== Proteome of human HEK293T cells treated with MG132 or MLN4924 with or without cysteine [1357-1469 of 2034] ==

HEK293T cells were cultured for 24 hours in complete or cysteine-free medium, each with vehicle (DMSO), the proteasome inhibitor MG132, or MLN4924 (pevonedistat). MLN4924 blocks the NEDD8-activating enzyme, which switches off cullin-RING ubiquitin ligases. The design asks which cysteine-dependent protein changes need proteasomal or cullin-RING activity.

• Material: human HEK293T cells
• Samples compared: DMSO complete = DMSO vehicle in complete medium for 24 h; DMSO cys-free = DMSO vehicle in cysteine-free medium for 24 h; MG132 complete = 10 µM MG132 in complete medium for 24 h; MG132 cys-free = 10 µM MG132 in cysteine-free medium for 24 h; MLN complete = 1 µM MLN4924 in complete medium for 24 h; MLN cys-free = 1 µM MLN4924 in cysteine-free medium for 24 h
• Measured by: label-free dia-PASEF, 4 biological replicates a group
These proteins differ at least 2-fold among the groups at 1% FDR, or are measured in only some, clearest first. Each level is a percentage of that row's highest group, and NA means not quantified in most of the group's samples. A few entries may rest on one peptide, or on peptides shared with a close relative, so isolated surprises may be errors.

ER degradation-enhancing alpha-mannosidase-like protein 3 (EDEM3): DMSO complete = 53, DMSO cys-free = 96, MG132 complete = 100, MG132 cys-free = 57, MLN complete = 29, MLN cys-free = 46; Vacuolar protein sorting-associated protein 35 (VPS35): DMSO complete = 45, DMSO cys-free = 37, MG132 complete = 65, MG132 cys-free = 100, MLN complete = 48, MLN cys-free = 68; A-kinase anchor protein 5 (AKAP5): DMSO complete = 94, DMSO cys-free = 100, MG132 complete = 48, MG132 cys-free = 50, MLN complete = 83, MLN cys-free = 89; ADP/ATP translocase 3 (SLC25A6): DMSO complete = 39, DMSO cys-free = 36, MG132 complete = 63, MG132 cys-free = 100, MLN complete = 37, MLN cys-free = 53; Bifunctional methylenetetrahydrofolate dehydrogenase/cyclohydrolase, mitochondrial (MTHFD2): DMSO complete = 66, DMSO cys-free = 100, MG132 complete = 75, MG132 cys-free = 94, MLN complete = 45, MLN cys-free = 78; Krueppel-like factor 10 (KLF10): DMSO complete = 33, DMSO cys-free = 47, MG132 complete = 58, MG132 cys-free = 100, MLN complete = 42, MLN cys-free = 52; Interferon-related developmental regulator 2 (IFRD2): DMSO complete = 62, DMSO cys-free = 78, MG132 complete = 100, MG132 cys-free = 74, MLN complete = 30, MLN cys-free = 45; Oligosaccharyltransferase complex subunit OSTC (OSTC): DMSO complete = 40, DMSO cys-free = 29, MG132 complete = 77, MG132 cys-free = 100, MLN complete = 29, MLN cys-free = 63; PDZ domain-containing protein 8 (PDZD8): DMSO complete = 92, DMSO cys-free = 100, MG132 complete = 47, MG132 cys-free = 52, MLN complete = 86, MLN cys-free = 94; Dual specificity mitogen-activated protein kinase kinase 1 (MAP2K1): DMSO complete = 46, DMSO cys-free = 71, MG132 complete = 73, MG132 cys-free = 100, MLN complete = 59, MLN cys-free = 54; SUN domain-containing ossification factor (SUCO): DMSO complete = 45, DMSO cys-free = 84, MG132 complete = 100, MG132 cys-free = 85, MLN complete = 50, MLN cys-free = 55; Cytosolic endo-beta-N-acetylglucosaminidase (ENGASE): DMSO complete = NA, DMSO cys-free = 83, MG132 complete = NA, MG132 cys-free = 33, MLN complete = 83, MLN cys-free = 100; Rab-like protein 6 (RABL6): DMSO complete = 73, DMSO cys-free = 100, MG132 complete = 44, MG132 cys-free = 46, MLN complete = 60, MLN cys-free = 66; BCAS3 microtubule associated cell migration factor (BCAS3): DMSO complete = 100, DMSO cys-free = 89, MG132 complete = 48, MG132 cys-free = 47, MLN complete = 69, MLN cys-free = 71; Protein Bop (RTL10): DMSO complete = 55, DMSO cys-free = 46, MG132 complete = 100, MG132 cys-free = 82, MLN complete = 93, MLN cys-free = 73; Cytochrome c oxidase subunit 6C (COX6C): DMSO complete = 46, DMSO cys-free = 39, MG132 complete = 64, MG132 cys-free = 99, MLN complete = 86, MLN cys-free = 100; Tumor susceptibility gene 101 protein (TSG101): DMSO complete = 60, DMSO cys-free = 52, MG132 complete = 85, MG132 cys-free = 100, MLN complete = 44, MLN cys-free = 44; Integrator complex subunit 14 (INTS14): DMSO complete = 30, DMSO cys-free = 36, MG132 complete = 55, MG132 cys-free = 100, MLN complete = 52, MLN cys-free = 67; Wee1-like protein kinase (WEE1): DMSO complete = NA, DMSO cys-free = NA, MG132 complete = 45, MG132 cys-free = 65, MLN complete = 100, MLN cys-free = 97; Nuclear pore complex protein Nup85 (NUP85): DMSO complete = 40, DMSO cys-free = 42, MG132 complete = 73, MG132 cys-free = 100, MLN complete = 54, MLN cys-free = 70; Erlin-2 (ERLIN2): DMSO complete = 35, DMSO cys-free = 94, MG132 complete = 100, MG132 cys-free = 86, MLN complete = 26, MLN cys-free = 55; E3 ubiquitin-protein ligase ZNRF3 (ZNRF3): DMSO complete = 44, DMSO cys-free = 44, MG132 complete = 100, MG132 cys-free = 57, MLN complete = 31, MLN cys-free = NA; Solute carrier family 12 member 9 (SLC12A9): DMSO complete = 48, DMSO cys-free = 62, MG132 complete = 100, MG132 cys-free = 97, MLN complete = 27, MLN cys-free = 59; HCLS1-associated protein X-1 (HAX1): DMSO complete = 44, DMSO cys-free = 33, MG132 complete = 63, MG132 cys-free = 100, MLN complete = 65, MLN cys-free = 63.
Cerebellar degeneration-related protein 2-like (CDR2L): DMSO complete = 68, DMSO cys-free = 49, MG132 complete = 67, MG132 cys-free = 58, MLN complete = 100, MLN cys-free = 85; Mediator of RNA polymerase II transcription subunit 30 (MED30): DMSO complete = 72, DMSO cys-free = 32, MG132 complete = 29, MG132 cys-free = 49, MLN complete = 100, MLN cys-free = 99; Histone-lysine N-methyltransferase EHMT2 (EHMT2): DMSO complete = 87, DMSO cys-free = 84, MG132 complete = 58, MG132 cys-free = 47, MLN complete = 100, MLN cys-free = 89; TBC1 domain family member 12 (TBC1D12): DMSO complete = 100, DMSO cys-free = 72, MG132 complete = 56, MG132 cys-free = 47, MLN complete = 73, MLN cys-free = 80; BSD domain-containing protein 1 (BSDC1): DMSO complete = 100, DMSO cys-free = 70, MG132 complete = 55, MG132 cys-free = 45, MLN complete = 84, MLN cys-free = 84; Chloride intracellular channel protein 4 (CLIC4): DMSO complete = 61, DMSO cys-free = 82, MG132 complete = 74, MG132 cys-free = 100, MLN complete = 50, MLN cys-free = 85; Tumor protein D53 (TPD52L1): DMSO complete = 100, DMSO cys-free = 51, MG132 complete = 36, MG132 cys-free = 36, MLN complete = 65, MLN cys-free = 77; Dolichyl-diphosphooligosaccharide--protein glycosyltransferase subunit 2 (RPN2): DMSO complete = 29, DMSO cys-free = 34, MG132 complete = 90, MG132 cys-free = 100, MLN complete = 30, MLN cys-free = 66; All-trans retinoic acid-induced differentiation factor (ATRAID): DMSO complete = 36, DMSO cys-free = 80, MG132 complete = 76, MG132 cys-free = 100, MLN complete = 47, MLN cys-free = 51; Replication protein A 70 kDa DNA-binding subunit (RPA1): DMSO complete = 49, DMSO cys-free = 40, MG132 complete = 77, MG132 cys-free = 100, MLN complete = 58, MLN cys-free = 70; Protein downstream neighbor of Son (DONSON): DMSO complete = 33, DMSO cys-free = 53, MG132 complete = 49, MG132 cys-free = 66, MLN complete = 96, MLN cys-free = 100; Glycosylated lysosomal membrane protein (GLMP): DMSO complete = 71, DMSO cys-free = 64, MG132 complete = 100, MG132 cys-free = 73, MLN complete = 35, MLN cys-free = 42; SPARC (SPARC): DMSO complete = 100, DMSO cys-free = 83, MG132 complete = 55, MG132 cys-free = 59, MLN complete = 49, MLN cys-free = 49; AP-2 complex subunit sigma (AP2S1): DMSO complete = 44, DMSO cys-free = 25, MG132 complete = 71, MG132 cys-free = 100, MLN complete = 49, MLN cys-free = 60; Latent-transforming growth factor beta-binding protein 1 (LTBP1): DMSO complete = 100, DMSO cys-free = 96, MG132 complete = 45, MG132 cys-free = 45, MLN complete = 69, MLN cys-free = 81; Coiled-coil domain-containing protein 77 (CCDC77): DMSO complete = 35, DMSO cys-free = NA, MG132 complete = 100, MG132 cys-free = 82, MLN complete = 42, MLN cys-free = 39; Dual specificity protein phosphatase 1 (DUSP1): DMSO complete = NA, DMSO cys-free = NA, MG132 complete = 42, MG132 cys-free = 100, MLN complete = NA, MLN cys-free = NA; Homeobox protein Hox-A11 (HOXA11): DMSO complete = 82, DMSO cys-free = 65, MG132 complete = 61, MG132 cys-free = 45, MLN complete = 100, MLN cys-free = 87; Kinesin-like protein KIFC1 (KIFC1): DMSO complete = 33, DMSO cys-free = 54, MG132 complete = 83, MG132 cys-free = 75, MLN complete = 100, MLN cys-free = 65; KRAB domain-containing protein 5 (KRBOX5): DMSO complete = 31, DMSO cys-free = NA, MG132 complete = 66, MG132 cys-free = 100, MLN complete = NA, MLN cys-free = 42; Armadillo repeat-containing X-linked protein 5 (ARMCX5): DMSO complete = 100, DMSO cys-free = 69, MG132 complete = 48, MG132 cys-free = 37, MLN complete = 63, MLN cys-free = 80; Dihydrolipoyl dehydrogenase, mitochondrial (DLD): DMSO complete = 48, DMSO cys-free = 100, MG132 complete = 57, MG132 cys-free = 59, MLN complete = 36, MLN cys-free = 47; Heat shock protein beta-1 (HSPB1): DMSO complete = 79, DMSO cys-free = 50, MG132 complete = 74, MG132 cys-free = 100, MLN complete = 63, MLN cys-free = 46; Dolichyl-diphosphooligosaccharide--protein glycosyltransferase subunit 1 (RPN1): DMSO complete = 38, DMSO cys-free = 57, MG132 complete = 90, MG132 cys-free = 100, MLN complete = 35, MLN cys-free = 59.
Zinc finger protein 574 (ZNF574): DMSO complete = 65, DMSO cys-free = 70, MG132 complete = 70, MG132 cys-free = 48, MLN complete = 100, MLN cys-free = 95; SRA stem-loop-interacting RNA-binding protein, mitochondrial (SLIRP): DMSO complete = 100, DMSO cys-free = 59, MG132 complete = 47, MG132 cys-free = 44, MLN complete = 58, MLN cys-free = 59; Dipeptidyl peptidase 1 (CTSC): DMSO complete = 100, DMSO cys-free = 61, MG132 complete = 45, MG132 cys-free = 49, MLN complete = 72, MLN cys-free = 71; Transcriptional repressor protein YY1 (YY1): DMSO complete = 100, DMSO cys-free = 79, MG132 complete = 73, MG132 cys-free = 46, MLN complete = 90, MLN cys-free = 99; DnaJ homolog subfamily A member 3, mitochondrial (DNAJA3): DMSO complete = 71, DMSO cys-free = 100, MG132 complete = 57, MG132 cys-free = 49, MLN complete = 49, MLN cys-free = 44; Mineralocorticoid receptor (NR3C2): DMSO complete = 100, DMSO cys-free = 89, MG132 complete = 54, MG132 cys-free = 42, MLN complete = 46, MLN cys-free = 44; Elongation factor Tu, mitochondrial (TUFM): DMSO complete = 59, DMSO cys-free = 68, MG132 complete = 74, MG132 cys-free = 100, MLN complete = 48, MLN cys-free = 62; Zinc finger and BTB domain-containing protein 43 (ZBTB43): DMSO complete = 40, DMSO cys-free = NA, MG132 complete = 91, MG132 cys-free = 77, MLN complete = 100, MLN cys-free = 70; Myoneurin (MYNN): DMSO complete = 54, DMSO cys-free = 41, MG132 complete = 100, MG132 cys-free = 83, MLN complete = 50, MLN cys-free = 52; Eukaryotic peptide chain release factor GTP-binding subunit ERF3B (GSPT2): DMSO complete = 100, DMSO cys-free = 93, MG132 complete = 70, MG132 cys-free = 47, MLN complete = 70, MLN cys-free = 64; Lipolysis-stimulated lipoprotein receptor (LSR): DMSO complete = 79, DMSO cys-free = 86, MG132 complete = 100, MG132 cys-free = 87, MLN complete = 50, MLN cys-free = 56; Glyoxylate reductase/hydroxypyruvate reductase (GRHPR): DMSO complete = 69, DMSO cys-free = 74, MG132 complete = 83, MG132 cys-free = 100, MLN complete = 44, MLN cys-free = 61; Integrin alpha-V (ITGAV): DMSO complete = 40, DMSO cys-free = 75, MG132 complete = 100, MG132 cys-free = 94, MLN complete = 41, MLN cys-free = 53; Multidrug resistance-associated protein 1 (ABCC1): DMSO complete = 30, DMSO cys-free = 29, MG132 complete = 69, MG132 cys-free = 100, MLN complete = NA, MLN cys-free = 62; Rho GTPase-activating protein 1 (ARHGAP1): DMSO complete = 41, DMSO cys-free = 63, MG132 complete = 66, MG132 cys-free = 100, MLN complete = 35, MLN cys-free = 51; Eukaryotic translation initiation factor 2 subunit 3 (EIF2S3): DMSO complete = 52, DMSO cys-free = 37, MG132 complete = 74, MG132 cys-free = 100, MLN complete = 43, MLN cys-free = 58; Protein SEC13 homolog (SEC13): DMSO complete = 50, DMSO cys-free = 42, MG132 complete = 70, MG132 cys-free = 100, MLN complete = 78, MLN cys-free = 69; Bifunctional purine biosynthesis protein ATIC (ATIC): DMSO complete = 52, DMSO cys-free = 45, MG132 complete = 68, MG132 cys-free = 100, MLN complete = 40, MLN cys-free = 56; Exportin-1 (XPO1): DMSO complete = 49, DMSO cys-free = 37, MG132 complete = 69, MG132 cys-free = 100, MLN complete = 49, MLN cys-free = 63; 5'-3' exoribonuclease 1 (XRN1): DMSO complete = 100, DMSO cys-free = 79, MG132 complete = 63, MG132 cys-free = 50, MLN complete = 77, MLN cys-free = 74; Ras-related protein R-Ras2 (RRAS2): DMSO complete = 37, DMSO cys-free = NA, MG132 complete = 64, MG132 cys-free = 100, MLN complete = NA, MLN cys-free = 47; F-box only protein 11 (FBXO11): DMSO complete = 32, DMSO cys-free = NA, MG132 complete = 68, MG132 cys-free = 87, MLN complete = 100, MLN cys-free = 88; Phospholipid scramblase 1 (PLSCR1): DMSO complete = NA, DMSO cys-free = NA, MG132 complete = 100, MG132 cys-free = 88, MLN complete = NA, MLN cys-free = 33; Dynactin subunit 4 (DCTN4): DMSO complete = 58, DMSO cys-free = 45, MG132 complete = 92, MG132 cys-free = 100, MLN complete = 78, MLN cys-free = 72.
Filamin A-interacting protein 1-like (FILIP1L): DMSO complete = NA, DMSO cys-free = NA, MG132 complete = 40, MG132 cys-free = 100, MLN complete = NA, MLN cys-free = NA; RING finger protein 214 (RNF214): DMSO complete = 74, DMSO cys-free = 100, MG132 complete = 51, MG132 cys-free = 45, MLN complete = 60, MLN cys-free = 60; Serine/threonine-protein kinase Nek9 (NEK9): DMSO complete = 72, DMSO cys-free = 100, MG132 complete = 69, MG132 cys-free = 62, MLN complete = 49, MLN cys-free = 49; Ribosomal protein S6 kinase beta-1 (RPS6KB1): DMSO complete = 76, DMSO cys-free = 74, MG132 complete = 44, MG132 cys-free = 66, MLN complete = 96, MLN cys-free = 100; Growth factor receptor-bound protein 10 (GRB10): DMSO complete = 100, DMSO cys-free = 91, MG132 complete = 56, MG132 cys-free = 45, MLN complete = 68, MLN cys-free = 96; U3 small nucleolar RNA-associated protein 18 homolog (UTP18): DMSO complete = 54, DMSO cys-free = 59, MG132 complete = 100, MG132 cys-free = 75, MLN complete = 54, MLN cys-free = 43; Dynactin subunit 3 (DCTN3): DMSO complete = 45, DMSO cys-free = 42, MG132 complete = 72, MG132 cys-free = 100, MLN complete = 50, MLN cys-free = 63; Chromobox protein homolog 8 (CBX8): DMSO complete = 82, DMSO cys-free = 92, MG132 complete = 48, MG132 cys-free = 56, MLN complete = 100, MLN cys-free = 89; Macrophage immunometabolism regulator (MACIR): DMSO complete = 49, DMSO cys-free = 57, MG132 complete = 100, MG132 cys-free = 76, MLN complete = 66, MLN cys-free = 73; E3 UFM1-protein ligase 1 (UFL1): DMSO complete = 39, DMSO cys-free = 64, MG132 complete = 75, MG132 cys-free = 100, MLN complete = 53, MLN cys-free = 55; Elongation factor G, mitochondrial (GFM1): DMSO complete = 61, DMSO cys-free = 100, MG132 complete = 69, MG132 cys-free = 76, MLN complete = 39, MLN cys-free = 46; Metal cation symporter ZIP14 (SLC39A14): DMSO complete = 39, DMSO cys-free = 100, MG132 complete = 96, MG132 cys-free = 82, MLN complete = 26, MLN cys-free = 60; Centrosomal protein of 44 kDa (CEP44): DMSO complete = 91, DMSO cys-free = 100, MG132 complete = 68, MG132 cys-free = 48, MLN complete = 92, MLN cys-free = 88; Double-strand-break repair protein rad21 homolog (RAD21): DMSO complete = 43, DMSO cys-free = 65, MG132 complete = 68, MG132 cys-free = 73, MLN complete = 100, MLN cys-free = 86; Kinesin-like protein KIF1A (KIF1A): DMSO complete = 48, DMSO cys-free = 54, MG132 complete = 95, MG132 cys-free = 100, MLN complete = 63, MLN cys-free = 54; COP9 signalosome complex subunit 6 (COPS6): DMSO complete = 47, DMSO cys-free = 38, MG132 complete = 74, MG132 cys-free = 100, MLN complete = 46, MLN cys-free = 65; ATP synthase F(1) complex subunit alpha, mitochondrial (ATP5F1A): DMSO complete = 64, DMSO cys-free = 100, MG132 complete = 65, MG132 cys-free = 69, MLN complete = 36, MLN cys-free = 51; Coatomer subunit beta (COPB1): DMSO complete = 51, DMSO cys-free = 39, MG132 complete = 77, MG132 cys-free = 100, MLN complete = 53, MLN cys-free = 65; Melanoma inhibitory activity protein 2 (MIA2): DMSO complete = 63, DMSO cys-free = 100, MG132 complete = 56, MG132 cys-free = 43, MLN complete = 61, MLN cys-free = 69; Mitogen-activated protein kinase kinase kinase 3 (MAP3K3): DMSO complete = 62, DMSO cys-free = 67, MG132 complete = 47, MG132 cys-free = 45, MLN complete = 73, MLN cys-free = 100; Cystatin-C (CST3): DMSO complete = 100, DMSO cys-free = 64, MG132 complete = 42, MG132 cys-free = 32, MLN complete = 50, MLN cys-free = 71; Microcephalin (MCPH1): DMSO complete = 53, DMSO cys-free = 47, MG132 complete = 100, MG132 cys-free = 68, MLN complete = 56, MLN cys-free = 47; Cingulin-like protein 1 (CGNL1): DMSO complete = 89, DMSO cys-free = 75, MG132 complete = 67, MG132 cys-free = 49, MLN complete = 100, MLN cys-free = 96; T-complex protein 1 subunit zeta (CCT6A): DMSO complete = 54, DMSO cys-free = 59, MG132 complete = 84, MG132 cys-free = 100, MLN complete = 48, MLN cys-free = 55.
Selenocysteine insertion sequence-binding protein 2-like (SECISBP2L): DMSO complete = 55, DMSO cys-free = 50, MG132 complete = 65, MG132 cys-free = 59, MLN complete = 100, MLN cys-free = 98; SIN3-HDAC complex-associated factor (SINHCAF): DMSO complete = 47, DMSO cys-free = 45, MG132 complete = 61, MG132 cys-free = 100, MLN complete = 53, MLN cys-free = 41; Outer mitochondrial transmembrane helix translocase (ATAD1): DMSO complete = 45, DMSO cys-free = 80, MG132 complete = 84, MG132 cys-free = 100, MLN complete = 56, MLN cys-free = 40; Iron-sulfur cluster assembly factor IBA57, mitochondrial (IBA57): DMSO complete = 36, DMSO cys-free = 46, MG132 complete = 59, MG132 cys-free = 100, MLN complete = 36, MLN cys-free = 36; RNA polymerase I-specific transcription initiation factor RRN3 (RRN3): DMSO complete = 61, DMSO cys-free = 43, MG132 complete = 100, MG132 cys-free = 91, MLN complete = 75, MLN cys-free = 66; Centromere protein I (CENPI): DMSO complete = 57, DMSO cys-free = 46, MG132 complete = 64, MG132 cys-free = 36, MLN complete = 100, MLN cys-free = NA; Centrosomal protein 20 (CEP20): DMSO complete = NA, DMSO cys-free = NA, MG132 complete = 68, MG132 cys-free = 100, MLN complete = 31, MLN cys-free = 44; E3 ubiquitin-protein ligase RNF13 (RNF13): DMSO complete = 58, DMSO cys-free = 100, MG132 complete = 43, MG132 cys-free = 38, MLN complete = 45, MLN cys-free = 64; Small ribosomal subunit protein mS27 (MRPS27): DMSO complete = 65, DMSO cys-free = 100, MG132 complete = 94, MG132 cys-free = 99, MLN complete = 43, MLN cys-free = 51; CCR4-NOT transcription complex subunit 1 (CNOT1): DMSO complete = 54, DMSO cys-free = 53, MG132 complete = 92, MG132 cys-free = 100, MLN complete = 42, MLN cys-free = 58; Small ribosomal subunit protein mS22 (MRPS22): DMSO complete = 84, DMSO cys-free = 88, MG132 complete = 88, MG132 cys-free = 100, MLN complete = 44, MLN cys-free = 62; Sec1 family domain-containing protein 1 (SCFD1): DMSO complete = 62, DMSO cys-free = 55, MG132 complete = 74, MG132 cys-free = 100, MLN complete = 50, MLN cys-free = 60; Coatomer subunit gamma-1 (COPG1): DMSO complete = 46, DMSO cys-free = 41, MG132 complete = 77, MG132 cys-free = 100, MLN complete = 42, MLN cys-free = 58; Farnesyl pyrophosphate synthase (FDPS): DMSO complete = 51, DMSO cys-free = 34, MG132 complete = 65, MG132 cys-free = 100, MLN complete = 57, MLN cys-free = 67; Lysosomal acid glucosylceramidase (GBA1): DMSO complete = 54, DMSO cys-free = 32, MG132 complete = 82, MG132 cys-free = 100, MLN complete = 68, MLN cys-free = 72; ATP-binding cassette sub-family C member 4 (ABCC4): DMSO complete = 32, DMSO cys-free = NA, MG132 complete = 100, MG132 cys-free = 61, MLN complete = NA, MLN cys-free = NA; Nuclear pore complex protein Nup88 (NUP88): DMSO complete = 47, DMSO cys-free = 50, MG132 complete = 63, MG132 cys-free = 80, MLN complete = 100, MLN cys-free = 55.